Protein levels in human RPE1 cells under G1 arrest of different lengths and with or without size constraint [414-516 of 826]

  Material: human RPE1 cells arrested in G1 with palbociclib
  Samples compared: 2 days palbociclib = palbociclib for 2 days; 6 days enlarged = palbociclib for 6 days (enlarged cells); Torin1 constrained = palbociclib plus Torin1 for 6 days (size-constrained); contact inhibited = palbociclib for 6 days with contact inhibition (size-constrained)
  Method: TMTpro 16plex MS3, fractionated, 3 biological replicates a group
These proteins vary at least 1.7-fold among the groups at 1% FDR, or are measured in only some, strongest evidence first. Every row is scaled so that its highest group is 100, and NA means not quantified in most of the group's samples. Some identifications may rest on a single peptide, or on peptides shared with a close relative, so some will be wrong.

  Delta(3,5)-Delta(2,4)-dienoyl-CoA isomerase, mitochondrial (ECH1) | 2 days palbociclib = 57, 6 days enlarged = 62, Torin1 constrained = 90, contact inhibited = 100
  Sodium-coupled neutral amino acid symporter 2 (SLC38A2) | 2 days palbociclib = 92, 6 days enlarged = 53, Torin1 constrained = 100, contact inhibited = 64
  Uncharacterized protein CXorf38 (CXorf38) | 2 days palbociclib = 100, 6 days enlarged = 76, Torin1 constrained = 47, contact inhibited = 53
  Caspase-3 (CASP3) | 2 days palbociclib = 58, 6 days enlarged = 100, Torin1 constrained = 52, contact inhibited = 53
  Amphoterin-induced protein 2 (AMIGO2) | 2 days palbociclib = 91, 6 days enlarged = 44, Torin1 constrained = 100, contact inhibited = 61
  Leupaxin (LPXN) | 2 days palbociclib = 65, 6 days enlarged = 100, Torin1 constrained = 60, contact inhibited = 49
  Keratin, type I cytoskeletal 18 (KRT18) | 2 days palbociclib = 56, 6 days enlarged = 100, Torin1 constrained = 73, contact inhibited = 93
  LIM domain-containing protein 2 (LIMD2) | 2 days palbociclib = 100, 6 days enlarged = 30, Torin1 constrained = 64, contact inhibited = 70
  Zinc finger protein 512 (ZNF512) | 2 days palbociclib = 54, 6 days enlarged = 47, Torin1 constrained = 100, contact inhibited = 63
  Protein OS-9 (OS9) | 2 days palbociclib = 50, 6 days enlarged = 49, Torin1 constrained = 55, contact inhibited = 100
  ADP-ribosylation factor-like protein 8B (ARL8B) | 2 days palbociclib = 53, 6 days enlarged = 79, Torin1 constrained = 100, contact inhibited = 85
  PRKC apoptosis WT1 regulator protein (PAWR) | 2 days palbociclib = 46, 6 days enlarged = 49, Torin1 constrained = 100, contact inhibited = 66
  Protein NipSnap homolog 2 (NIPSNAP2) | 2 days palbociclib = 55, 6 days enlarged = 56, Torin1 constrained = 100, contact inhibited = 86
  MICAL-like protein 2 (MICALL2) | 2 days palbociclib = 46, 6 days enlarged = 56, Torin1 constrained = 44, contact inhibited = 100
  Atlastin-3 (ATL3) | 2 days palbociclib = 79, 6 days enlarged = 100, Torin1 constrained = 55, contact inhibited = 81
  Cytosolic purine 5'-nucleotidase (NT5C2) | 2 days palbociclib = 58, 6 days enlarged = 100, Torin1 constrained = 65, contact inhibited = 53
  Myosin regulatory light polypeptide 9 (MYL9) | 2 days palbociclib = 47, 6 days enlarged = 79, Torin1 constrained = 92, contact inhibited = 100
  Nucleolar RNA helicase 2 (DDX21) | 2 days palbociclib = 100, 6 days enlarged = 56, Torin1 constrained = 67, contact inhibited = 83
  Opioid growth factor receptor-like protein 1 (OGFRL1) | 2 days palbociclib = 97, 6 days enlarged = 100, Torin1 constrained = 33, contact inhibited = 46
  Triple functional domain protein (TRIO) | 2 days palbociclib = 72, 6 days enlarged = 55, Torin1 constrained = 100, contact inhibited = 83
  PALM2-AKAP2 fusion protein (PALM2AKAP2) | 2 days palbociclib = 84, 6 days enlarged = 100, Torin1 constrained = 73, contact inhibited = 54
  Scavenger receptor class B member 1 (SCARB1) | 2 days palbociclib = 100, 6 days enlarged = 74, Torin1 constrained = 57, contact inhibited = 43
  Calsyntenin-2 (CLSTN2) | 2 days palbociclib = 42, 6 days enlarged = 100, Torin1 constrained = 52, contact inhibited = 48
  Testin (TES) | 2 days palbociclib = 53, 6 days enlarged = 70, Torin1 constrained = 81, contact inhibited = 100
  NADP-dependent malic enzyme (ME1) | 2 days palbociclib = 93, 6 days enlarged = 100, Torin1 constrained = 56, contact inhibited = 61
  Transmembrane emp24 domain-containing protein 7 (TMED7) | 2 days palbociclib = 56, 6 days enlarged = 70, Torin1 constrained = 73, contact inhibited = 100
  Intermembrane lipid transfer protein VPS13D (VPS13D) | 2 days palbociclib = 48, 6 days enlarged = 72, Torin1 constrained = 97, contact inhibited = 100
  Mitotic checkpoint serine/threonine-protein kinase BUB1 beta (BUB1B) | 2 days palbociclib = 100, 6 days enlarged = 79, Torin1 constrained = 30, contact inhibited = 39
  Rho-related GTP-binding protein RhoB (RHOB) | 2 days palbociclib = 58, 6 days enlarged = 57, Torin1 constrained = 41, contact inhibited = 100
  Tyrosine-protein phosphatase non-receptor type 1 (PTPN1) | 2 days palbociclib = 78, 6 days enlarged = 100, Torin1 constrained = 57, contact inhibited = 65
  Four and a half LIM domains protein 3 (FHL3) | 2 days palbociclib = 51, 6 days enlarged = 62, Torin1 constrained = 87, contact inhibited = 100
  Glutamine--fructose-6-phosphate aminotransferase [isomerizing] 1 (GFPT1) | 2 days palbociclib = 76, 6 days enlarged = 100, Torin1 constrained = 56, contact inhibited = 66
  Proteasome activator complex subunit 2 (PSME2) | 2 days palbociclib = 86, 6 days enlarged = 100, Torin1 constrained = 53, contact inhibited = 63
  Multiple epidermal growth factor-like domains protein 6 (MEGF6) | 2 days palbociclib = 47, 6 days enlarged = 66, Torin1 constrained = 42, contact inhibited = 100
  Myeloid-derived growth factor (MYDGF) | 2 days palbociclib = 52, 6 days enlarged = 63, Torin1 constrained = 55, contact inhibited = 100
  LIM and calponin homology domains-containing protein 1 (LIMCH1) | 2 days palbociclib = 66, 6 days enlarged = 70, Torin1 constrained = 100, contact inhibited = 56
  Complement decay-accelerating factor (CD55) | 2 days palbociclib = 58, 6 days enlarged = 51, Torin1 constrained = 100, contact inhibited = 72
  MAGUK p55 subfamily member 2 (MPP2) | 2 days palbociclib = 49, 6 days enlarged = 70, Torin1 constrained = 35, contact inhibited = 100
  Cytoplasmic dynein 2 intermediate chain 1 (DYNC2I1) | 2 days palbociclib = 66, 6 days enlarged = 28, Torin1 constrained = 100, contact inhibited = 78
  Cyclin-dependent kinase inhibitor 2A (CDKN2A) | 2 days palbociclib = 56, 6 days enlarged = 55, Torin1 constrained = 100, contact inhibited = 79
  Cytoskeleton-associated protein 4 (CKAP4) | 2 days palbociclib = 55, 6 days enlarged = 85, Torin1 constrained = 67, contact inhibited = 100
  Lysosomal alpha-mannosidase (MAN2B1) | 2 days palbociclib = 55, 6 days enlarged = 70, Torin1 constrained = 56, contact inhibited = 100
  High affinity copper uptake protein 1 (SLC31A1) | 2 days palbociclib = 78, 6 days enlarged = 100, Torin1 constrained = 45, contact inhibited = 70
  Proteasome subunit beta type-10 (PSMB10) | 2 days palbociclib = 84, 6 days enlarged = 100, Torin1 constrained = 52, contact inhibited = 84
  Insulin-like growth factor-binding protein 7 (IGFBP7) | 2 days palbociclib = 53, 6 days enlarged = 82, Torin1 constrained = 57, contact inhibited = 100
  Transmembrane emp24 domain-containing protein 10 (TMED10) | 2 days palbociclib = 55, 6 days enlarged = 77, Torin1 constrained = 74, contact inhibited = 100
  Rho guanine nucleotide exchange factor 18 (ARHGEF18) | 2 days palbociclib = 49, 6 days enlarged = 67, Torin1 constrained = 46, contact inhibited = 100
  DNA polymerase alpha subunit B (POLA2) | 2 days palbociclib = 100, 6 days enlarged = 43, Torin1 constrained = 31, contact inhibited = 32
  Enoyl-CoA delta isomerase 2 (ECI2) | 2 days palbociclib = 90, 6 days enlarged = 100, Torin1 constrained = 85, contact inhibited = 55
  LIM and cysteine-rich domains protein 1 (LMCD1) | 2 days palbociclib = 61, 6 days enlarged = 82, Torin1 constrained = 54, contact inhibited = 100
  Stanniocalcin-2 (STC2) | 2 days palbociclib = 66, 6 days enlarged = 47, Torin1 constrained = 60, contact inhibited = 100
  Caveolae-associated protein 1 (CAVIN1) | 2 days palbociclib = 53, 6 days enlarged = 78, Torin1 constrained = 80, contact inhibited = 100
  Actin filament-associated protein 1 (AFAP1) | 2 days palbociclib = 56, 6 days enlarged = 65, Torin1 constrained = 100, contact inhibited = 76
  A disintegrin and metalloproteinase with thrombospondin motifs 12 (ADAMTS12) | 2 days palbociclib = 71, 6 days enlarged = 100, Torin1 constrained = 47, contact inhibited = 71
  Peroxiredoxin-5, mitochondrial (PRDX5) | 2 days palbociclib = 57, 6 days enlarged = 87, Torin1 constrained = 87, contact inhibited = 100
  Collagen alpha-2(IV) chain (COL4A2) | 2 days palbociclib = 50, 6 days enlarged = 81, Torin1 constrained = 75, contact inhibited = 100
  H/ACA ribonucleoprotein complex subunit 1 (GAR1) | 2 days palbociclib = 66, 6 days enlarged = 57, Torin1 constrained = 100, contact inhibited = 74
  Stimulator of interferon genes protein (STING1) | 2 days palbociclib = 83, 6 days enlarged = 100, Torin1 constrained = 49, contact inhibited = 89
  Reticulocalbin-1 (RCN1) | 2 days palbociclib = 53, 6 days enlarged = 87, Torin1 constrained = 70, contact inhibited = 100
  Heterochromatin protein 1-binding protein 3 (HP1BP3) | 2 days palbociclib = 58, 6 days enlarged = 63, Torin1 constrained = 100, contact inhibited = 99
  Poly [ADP-ribose] polymerase 1 (PARP1) | 2 days palbociclib = 100, 6 days enlarged = 64, Torin1 constrained = 74, contact inhibited = 57
  Protein NDRG3 (NDRG3) | 2 days palbociclib = 97, 6 days enlarged = 100, Torin1 constrained = 54, contact inhibited = 66
  Monoglyceride lipase (MGLL) | 2 days palbociclib = 100, 6 days enlarged = 98, Torin1 constrained = 55, contact inhibited = 68
  Osteoclast-stimulating factor 1 (OSTF1) | 2 days palbociclib = 82, 6 days enlarged = 100, Torin1 constrained = 57, contact inhibited = 72
  Serine hydroxymethyltransferase, cytosolic (SHMT1) | 2 days palbociclib = 100, 6 days enlarged = 85, Torin1 constrained = 49, contact inhibited = 55
  Dynamin-1 (DNM1) | 2 days palbociclib = 85, 6 days enlarged = 100, Torin1 constrained = 28, contact inhibited = 56
  Keratin, type II cytoskeletal 8 (KRT8) | 2 days palbociclib = 57, 6 days enlarged = 100, Torin1 constrained = 69, contact inhibited = 92
  Lysophosphatidylcholine acyltransferase 1 (LPCAT1) | 2 days palbociclib = 100, 6 days enlarged = 83, Torin1 constrained = 54, contact inhibited = 81
  Breast cancer anti-estrogen resistance protein 3 (BCAR3) | 2 days palbociclib = 91, 6 days enlarged = 100, Torin1 constrained = 83, contact inhibited = 55
  Hypoxia up-regulated protein 1 (HYOU1) | 2 days palbociclib = 74, 6 days enlarged = 69, Torin1 constrained = 57, contact inhibited = 100
  Transmembrane emp24 domain-containing protein 2 (TMED2) | 2 days palbociclib = 55, 6 days enlarged = 63, Torin1 constrained = 70, contact inhibited = 100
  Tumor protein D53 (TPD52L1) | 2 days palbociclib = 77, 6 days enlarged = 100, Torin1 constrained = 52, contact inhibited = 56
  Protein O-glucosyltransferase 2 (POGLUT2) | 2 days palbociclib = 49, 6 days enlarged = 58, Torin1 constrained = 51, contact inhibited = 100
  Heat shock protein beta-1 (HSPB1) | 2 days palbociclib = 70, 6 days enlarged = 86, Torin1 constrained = 58, contact inhibited = 100
  Acyl-CoA dehydrogenase family member 10 (ACAD10) | 2 days palbociclib = 56, 6 days enlarged = 100, Torin1 constrained = 78, contact inhibited = 43
  Receptor-type tyrosine-protein phosphatase alpha (PTPRA) | 2 days palbociclib = 44, 6 days enlarged = 45, Torin1 constrained = 69, contact inhibited = 100
  ERO1-like protein alpha (ERO1A) | 2 days palbociclib = 56, 6 days enlarged = 86, Torin1 constrained = 62, contact inhibited = 100
  Cytoplasmic dynein 2 heavy chain 1 (DYNC2H1) | 2 days palbociclib = 61, 6 days enlarged = 55, Torin1 constrained = 100, contact inhibited = 79
  Solute carrier family 2, facilitated glucose transporter member 1 (SLC2A1) | 2 days palbociclib = 69, 6 days enlarged = 57, Torin1 constrained = 100, contact inhibited = 69
  Acyl-coenzyme A thioesterase 13 (ACOT13) | 2 days palbociclib = 55, 6 days enlarged = 67, Torin1 constrained = 100, contact inhibited = 85
  Monocarboxylate transporter 8 (SLC16A2) | 2 days palbociclib = 100, 6 days enlarged = 78, Torin1 constrained = 72, contact inhibited = 47
  Actin-binding LIM protein 1 (ABLIM1) | 2 days palbociclib = 52, 6 days enlarged = 72, Torin1 constrained = 57, contact inhibited = 100
  45 kDa calcium-binding protein (SDF4) | 2 days palbociclib = 64, 6 days enlarged = 76, Torin1 constrained = 51, contact inhibited = 100
  Endoplasmic reticulum resident protein 44 (ERP44) | 2 days palbociclib = 57, 6 days enlarged = 74, Torin1 constrained = 68, contact inhibited = 100
  Heat shock 70 kDa protein 4L (HSPA4L) | 2 days palbociclib = 100, 6 days enlarged = 81, Torin1 constrained = 61, contact inhibited = 52
  TSC22 domain family protein 1 (TSC22D1) | 2 days palbociclib = 45, 6 days enlarged = 64, Torin1 constrained = 61, contact inhibited = 100
  Cell adhesion molecule 4 (CADM4) | 2 days palbociclib = 37, 6 days enlarged = 58, Torin1 constrained = 66, contact inhibited = 100
  Protein CIP2A (CIP2A) | 2 days palbociclib = 100, 6 days enlarged = 89, Torin1 constrained = 53, contact inhibited = 46
  Protein sel-1 homolog 1 (SEL1L) | 2 days palbociclib = 55, 6 days enlarged = 66, Torin1 constrained = 81, contact inhibited = 100
  NADH dehydrogenase [ubiquinone] 1 alpha subcomplex subunit 7 (NDUFA7) | 2 days palbociclib = 56, 6 days enlarged = 91, Torin1 constrained = 100, contact inhibited = 70
  CTP synthase 1 (CTPS1) | 2 days palbociclib = 100, 6 days enlarged = 93, Torin1 constrained = 58, contact inhibited = 61
  Putative protein-lysine deacylase ABHD14B (ABHD14B) | 2 days palbociclib = 56, 6 days enlarged = 71, Torin1 constrained = 100, contact inhibited = 82
  Sortilin (SORT1) | 2 days palbociclib = 75, 6 days enlarged = 100, Torin1 constrained = 55, contact inhibited = 44
  Peroxisomal acyl-coenzyme A oxidase 1 (ACOX1) | 2 days palbociclib = 100, 6 days enlarged = 91, Torin1 constrained = 57, contact inhibited = 87
  Nuclear receptor-binding protein 2 (NRBP2) | 2 days palbociclib = 51, 6 days enlarged = 100, Torin1 constrained = 83, contact inhibited = 85
  Sterol O-acyltransferase 1 (SOAT1) | 2 days palbociclib = 100, 6 days enlarged = 78, Torin1 constrained = 51, contact inhibited = 53
  NADPH-dependent 3-demethoxyubiquinone 3-hydroxylase, mitochondrial (COQ7) | 2 days palbociclib = 45, 6 days enlarged = 42, Torin1 constrained = 100, contact inhibited = 55
  Peripheral plasma membrane protein CASK (CASK) | 2 days palbociclib = 56, 6 days enlarged = 85, Torin1 constrained = 84, contact inhibited = 100
  Parathymosin (PTMS) | 2 days palbociclib = 60, 6 days enlarged = 50, Torin1 constrained = 71, contact inhibited = 100
  Cyclin-dependent kinase inhibitor 1 (CDKN1A) | 2 days palbociclib = 47, 6 days enlarged = 100, Torin1 constrained = 41, contact inhibited = 39
  Microtubule-associated protein 2 (MAP2) | 2 days palbociclib = 100, 6 days enlarged = 85, Torin1 constrained = 50, contact inhibited = 77
  Arf-GAP with SH3 domain, ANK repeat and PH domain-containing protein 2 (ASAP2) | 2 days palbociclib = 57, 6 days enlarged = 78, Torin1 constrained = 72, contact inhibited = 100
  Beta-1,4-glucuronyltransferase 1 (B4GAT1) | 2 days palbociclib = 66, 6 days enlarged = 55, Torin1 constrained = 100, contact inhibited = 66